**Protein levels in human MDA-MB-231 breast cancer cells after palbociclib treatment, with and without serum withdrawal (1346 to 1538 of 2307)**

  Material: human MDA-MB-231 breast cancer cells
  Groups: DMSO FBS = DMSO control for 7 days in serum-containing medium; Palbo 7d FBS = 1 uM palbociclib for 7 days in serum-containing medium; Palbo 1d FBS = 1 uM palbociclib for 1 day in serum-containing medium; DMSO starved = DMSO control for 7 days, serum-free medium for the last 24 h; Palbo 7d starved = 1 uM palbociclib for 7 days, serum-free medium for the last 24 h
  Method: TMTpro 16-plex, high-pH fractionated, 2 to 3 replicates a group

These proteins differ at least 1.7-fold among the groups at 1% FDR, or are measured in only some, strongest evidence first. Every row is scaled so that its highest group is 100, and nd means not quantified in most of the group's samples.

Symbol	Description	DMSO FBS	Palbo 7d FBS	Palbo 1d FBS	DMSO starved	Palbo 7d starved
CDK11B	Cyclin-dependent kinase 11B	100	46	92	94	50
PRNP	Major prion protein	51	100	51	68	89
ECHS1	Enoyl-CoA hydratase, mitochondrial	47	93	47	46	100
GNPTAB	N-acetylglucosamine-1-phosphotransferase subunits alpha/beta	47	100	52	50	97
MFSD10	Major facilitator superfamily domain-containing protein 10	54	100	54	55	97
CHD8	Chromodomain-helicase-DNA-binding protein 8	100	53	87	93	53
PAF1	RNA polymerase II-associated factor 1 homolog	100	53	92	96	53
CREBBP	CREB-binding protein	89	51	81	100	55
RLIM	E3 ubiquitin-protein ligase RLIM	100	51	90	92	47
IVD	Isovaleryl-CoA dehydrogenase, mitochondrial	52	96	58	53	100
BEND3	BEN domain-containing protein 3	100	46	74	86	47
Q9UF83	Uncharacterized protein DKFZp434B061	100	52	85	91	56
GPC1	Glypican-1	53	100	43	57	82
USP16	Ubiquitin carboxyl-terminal hydrolase 16	100	53	97	97	55
LAMP1	Lysosome-associated membrane glycoprotein 1	52	95	50	50	100
ERAL1	GTPase Era, mitochondrial	100	53	96	99	53
AXL	Tyrosine-protein kinase receptor UFO	96	61	100	79	52
ACOT9	Acyl-coenzyme A thioesterase 9, mitochondrial	53	99	55	58	100
SPRY2	Protein sprouty homolog 2	47	100	62	50	76
XAB2	Pre-mRNA-splicing factor SYF1	100	53	91	100	55
GFM2	Ribosome-releasing factor 2, mitochondrial	53	98	57	55	100
SBNO1	Protein strawberry notch homolog 1	100	52	89	91	55
XRCC1	DNA repair protein XRCC1	88	52	91	100	61
GPRC5A	Retinoic acid-induced protein 3	49	100	55	51	84
TRIM2	Tripartite motif-containing protein 2	45	90	48	63	100
WTAP	Pre-mRNA-splicing regulator WTAP	99	56	90	100	53
CLUH	Clustered mitochondria protein homolog	95	53	100	73	53
ELF1	ETS-related transcription factor Elf-1	88	50	84	100	52
DDX54	ATP-dependent RNA helicase DDX54	100	52	95	89	56
HNRNPDL	Heterogeneous nuclear ribonucleoprotein D-like	98	44	89	100	49
PHF3	PHD finger protein 3	94	54	85	100	53
NCL	Nucleolin	100	46	97	86	51
RAVER1	Ribonucleoprotein PTB-binding 1	100	51	86	89	54
DDX17	Probable ATP-dependent RNA helicase DDX17	92	50	89	100	61
GTF3C1	General transcription factor 3C polypeptide 1	99	54	92	100	55
TNFRSF10D	Tumor necrosis factor receptor superfamily member 10D	55	100	46	61	50
SP4	Transcription factor Sp4	99	52	86	100	54
VAMP7	Vesicle-associated membrane protein 7	57	100	52	56	90
GFUS	GDP-L-fucose synthase	52	90	63	54	100
GBP4	Guanylate-binding protein 4	40	84	41	69	100
LUC7L3	Luc7-like protein 3	100	49	90	89	55
CYBC1	Cytochrome b-245 chaperone 1	47	100	46	59	90
MTREX	Exosome RNA helicase MTR4	99	52	100	92	52
PLCD1	1-phosphatidylinositol 4,5-bisphosphate phosphodiesterase delta-1	48	89	56	63	100
PPIL4	Peptidyl-prolyl cis-trans isomerase-like 4	100	54	96	97	56
RAB5B	Ras-related protein Rab-5B	53	100	59	66	99
PHC2	Polyhomeotic-like protein 2	97	49	88	100	52
TMED5	Transmembrane emp24 domain-containing protein 5	52	99	53	52	100
HGH1	Protein HGH1 homolog	96	52	100	84	57
SLC12A4	Solute carrier family 12 member 4	57	100	60	52	84
SGO1	Shugoshin 1	100	45	42	82	41
RNF20	E3 ubiquitin-protein ligase BRE1A	100	53	83	98	54
FNDC3B	Fibronectin type III domain-containing protein 3B	53	100	61	52	84
DPP3	Dipeptidyl peptidase 3	52	90	60	56	100
H2AC6	Histone H2A type 1-C	100	31	48	80	31
CCNL1	Cyclin-L1	100	54	87	96	53
ZWILCH	Protein zwilch homolog	100	55	74	95	53
LYAR	Cell growth-regulating nucleolar protein	94	44	100	83	44
MSANTD2	Myb/SANT-like DNA-binding domain-containing protein 2	100	46	85	91	51
KHDC4	KH homology domain-containing protein 4	100	53	82	85	52
LNPEP	Leucyl-cystinyl aminopeptidase	54	100	54	56	94
RBBP5	Retinoblastoma-binding protein 5	100	54	85	97	55
RING1	E3 ubiquitin-protein ligase RING1	94	53	92	100	59
ANO6	Anoctamin-6	57	100	52	61	90
RUNX2	Runt-related transcription factor 2	97	49	91	100	55
MBOAT7	Membrane-bound acylglycerophosphatidylinositol O-acyltransferase MBOAT7	50	100	55	53	99
ZNHIT6	Box C/D snoRNA protein 1	100	54	92	80	53
PTTG1IP	Pituitary tumor-transforming gene 1 protein-interacting protein	39	99	30	40	100
TAP2	Antigen peptide transporter 2	49	100	50	55	97
TXLNA	Alpha-taxilin	100	49	86	79	52
NOTCH2	Neurogenic locus notch homolog protein 2	56	100	49	63	75
SRSF10	Serine/arginine-rich splicing factor 10	100	49	85	93	51
NPM3	Nucleoplasmin-3	92	48	100	80	51
ETFDH	Electron transfer flavoprotein-ubiquinone oxidoreductase, mitochondrial	55	96	54	59	100
MED6	Mediator of RNA polymerase II transcription subunit 6	100	56	91	92	54
PTPRM	Receptor-type tyrosine-protein phosphatase mu	49	100	50	55	80
KMT2C	Histone-lysine N-methyltransferase 2C	85	54	77	100	48
PCBD1	Pterin-4-alpha-carbinolamine dehydratase	54	91	54	53	100
MCM2	DNA replication licensing factor MCM2	100	51	59	96	52
TIMM8B	Mitochondrial import inner membrane translocase subunit Tim8 B	100	53	95	76	50
UAP1	UDP-N-acetylhexosamine pyrophosphorylase	96	61	100	70	51
TRMT2A	tRNA (uracil-5-)-methyltransferase homolog A	100	53	94	86	54
PSMB9	Proteasome subunit beta type-9	52	94	56	64	100
FASTKD2	FAST kinase domain-containing protein 2, mitochondrial	100	56	95	88	53
LGMN	Legumain	50	71	58	55	100
WBP11	WW domain-binding protein 11	100	54	88	98	58
CNBP	CCHC-type zinc finger nucleic acid binding protein	91	51	100	90	59
PAPOLA	Poly(A) polymerase alpha	100	54	96	100	56
SEC14L2	SEC14-like protein 2	53	93	56	61	100
HMGA2	High mobility group protein HMGI-C	50	87	68	53	100
SCPEP1	Retinoid-inducible serine carboxypeptidase	52	78	59	63	100
CPSF3	Cleavage and polyadenylation specificity factor subunit 3	100	55	80	84	53
AQR	RNA helicase aquarius	100	54	95	99	55
KDM1A	Lysine-specific histone demethylase 1A	100	56	80	94	53
APOBEC3G	DNA dC->dU-editing enzyme APOBEC-3G	46	48	52	100	57
SON	Protein SON	100	52	88	88	53
COL18A1	Collagen alpha-1(XVIII) chain	51	100	54	52	90
ZFR	Zinc finger RNA-binding protein	100	52	97	94	57
MTHFD2	Bifunctional methylenetetrahydrofolate dehydrogenase/cyclohydrolase, mitochondrial	100	59	91	79	51
MELK	Maternal embryonic leucine zipper kinase	100	75	53	95	62
GTF2A2	Transcription initiation factor IIA subunit 2	100	50	89	90	56
ZFYVE1	Zinc finger FYVE domain-containing protein 1	53	100	60	61	91
NOL8	Nucleolar protein 8	100	53	91	82	55
LAMTOR2	Ragulator complex protein LAMTOR2	54	94	58	56	100
RTKN	Rhotekin	84	53	100	85	56
ANO10	Anoctamin-10	54	100	57	55	91
SNRPB2	U2 small nuclear ribonucleoprotein B''	100	44	93	85	46
ZNF24	Zinc finger protein 24	91	54	77	100	56
AHCYL2	Adenosylhomocysteinase 3	53	98	59	55	100
PYGB	Glycogen phosphorylase, brain form	50	96	53	56	100
EIF2D	Eukaryotic translation initiation factor 2D	89	53	100	85	56
PDCL3	Phosducin-like protein 3	100	49	97	79	52
NSL1	Kinetochore-associated protein NSL1 homolog	100	50	76	100	56
EP300	Histone acetyltransferase p300	97	52	85	100	52
FANCG	Fanconi anemia group G protein	100	50	52	96	49
NOC2L	Nucleolar complex protein 2 homolog	98	54	100	78	54
PPT2	Lysosomal thioesterase PPT2	79	48	100	91	63
PI4K2A	Phosphatidylinositol 4-kinase type 2-alpha	55	100	54	59	91
POLR2D	DNA-directed RNA polymerase II subunit RPB4	100	54	77	92	54
DUS3L	tRNA-dihydrouridine(47) synthase [NAD(P)(+)]-like	99	55	99	100	56
TSSC4	U5 small nuclear ribonucleoprotein TSSC4	100	56	99	86	47
POLRMT	DNA-directed RNA polymerase, mitochondrial	94	55	100	79	54
CSE1L	Exportin-2	100	52	90	88	54
SMAD4	Mothers against decapentaplegic homolog 4	100	52	92	90	55
MORC3	MORC family CW-type zinc finger protein 3	100	55	90	96	55
MFAP1	Microfibrillar-associated protein 1	100	48	89	95	50
GALNT2	Polypeptide N-acetylgalactosaminyltransferase 2	56	100	59	53	90
HSPA4L	Heat shock 70 kDa protein 4L	100	54	100	91	55
PTPRF	Receptor-type tyrosine-protein phosphatase F	56	100	52	49	65
CDC40	Pre-mRNA-processing factor 17	100	55	88	97	55
ZNF143	Zinc finger protein 143	100	48	76	96	48
TTF1	Transcription termination factor 1	100	50	80	91	50
CSRP2	Cysteine and glycine-rich protein 2	100	51	73	91	52
SF3B6	Splicing factor 3B subunit 6	100	52	90	93	54
SRRT	Serrate RNA effector molecule homolog	100	54	90	98	59
BRD2	Bromodomain-containing protein 2	100	54	69	90	53
DDX39A	ATP-dependent RNA helicase DDX39A	100	51	88	92	54
REPIN1	DNA-binding protein REPIN1	96	53	96	100	58
SRSF3	Serine/arginine-rich splicing factor 3	99	54	89	100	59
INF2	Inverted formin-2	54	100	58	55	93
D2HGDH	D-2-hydroxyglutarate dehydrogenase, mitochondrial	40	89	45	42	100
CPSF7	Cleavage and polyadenylation specificity factor subunit 7	98	54	84	100	59
LEO1	RNA polymerase-associated protein LEO1	100	50	93	98	54
TEX30	Testis-expressed protein 30	100	44	69	93	50
GTF3C4	General transcription factor 3C polypeptide 4	100	54	87	92	55
MOGS	Mannosyl-oligosaccharide glucosidase	59	100	63	54	97
BTF3	Transcription factor BTF3	100	43	100	81	47
MAFF	Transcription factor MafF	100	53	59	87	48
PPP4R3A	Serine/threonine-protein phosphatase 4 regulatory subunit 3A	100	54	86	96	57
SNX5	Sorting nexin-5	100	54	91	98	59
POGZ	Pogo transposable element with ZNF domain	98	55	91	100	56
NRSN2	Neurensin-2	49	100	49	57	70
CEP76	Centrosomal protein of 76 kDa	93	53	71	100	55
AMPD2	AMP deaminase 2	56	96	82	55	100
GCFC2	Intron Large complex component GCFC2	100	53	95	95	57
SKIC3	Superkiller complex protein 3	52	93	73	54	100
RASSF4	Ras association domain-containing protein 4	51	100	52	56	93
HNRNPH3	Heterogeneous nuclear ribonucleoprotein H3	100	47	86	93	49
PCF11	Pre-mRNA cleavage complex 2 protein Pcf11	99	54	82	100	58
CPPED1	Serine/threonine-protein phosphatase CPPED1	55	95	57	59	100
RRP1	Ribosomal RNA processing protein 1 homolog A	95	48	100	82	51
SAMD1	Sterile alpha motif domain-containing protein 1	94	53	74	100	57
NIFK	MKI67 FHA domain-interacting nucleolar phosphoprotein	100	57	96	83	54
HACD3	Very-long-chain (3R)-3-hydroxyacyl-CoA dehydratase 3	58	100	53	59	90
POU2F1	POU domain, class 2, transcription factor 1	96	58	84	100	54
WRAP53	Telomerase Cajal body protein 1	100	53	76	88	53
PWP1	Periodic tryptophan protein 1 homolog	94	54	100	79	54
RRAGC	Ras-related GTP-binding protein C	55	94	56	59	100
SF3B3	Splicing factor 3B subunit 3	100	54	91	93	56
ADNP2	Activity-dependent neuroprotector homeobox protein 2	100	52	76	87	52
TMEM154	Transmembrane protein 154	49	100	53	57	78
SART1	U4/U6.U5 tri-snRNP-associated protein 1	100	54	82	89	56
GNB3	Guanine nucleotide-binding protein G(I)/G(S)/G(T) subunit beta-3	21	100	22	57	93
BCHE	Cholinesterase	83	55	99	100	57
SEC24D	Protein transport protein Sec24D	53	88	73	60	100
ORC2	Origin recognition complex subunit 2	100	56	95	90	55
ACACA	Acetyl-CoA carboxylase 1	55	100	62	57	97
RAE1	mRNA export factor RAE1	100	54	90	86	55
RNF168	E3 ubiquitin-protein ligase RNF168	95	47	50	100	52
DBT	Lipoamide acyltransferase component of branched-chain alpha-keto acid dehydrogenase complex, mitochondrial	54	96	58	56	100
RECQL5	ATP-dependent DNA helicase Q5	87	53	82	100	58
NUDC	Nuclear migration protein nudC	95	52	100	80	50
ARMC9	LisH domain-containing protein ARMC9	53	93	68	61	100
NIPBL	Nipped-B-like protein	93	55	83	100	55
RAB29	Ras-related protein Rab-7L1	59	100	55	50	81
NT5C	5'(3')-deoxyribonucleotidase, cytosolic type	86	54	98	100	65
LGALS8	Galectin-8	52	100	53	58	83
DEF6	Differentially expressed in FDCP 6 homolog	100	59	98	97	55
PRDX5	Peroxiredoxin-5, mitochondrial	36	88	38	41	100
POC1A	POC1 centriolar protein homolog A	100	48	60	85	50
NUP50	Nuclear pore complex protein Nup50	100	56	77	86	53
GNAS	Guanine nucleotide-binding protein G(s) subunit alpha isoforms XLas	59	100	54	61	89
NCOR1	Nuclear receptor corepressor 1	100	56	92	98	55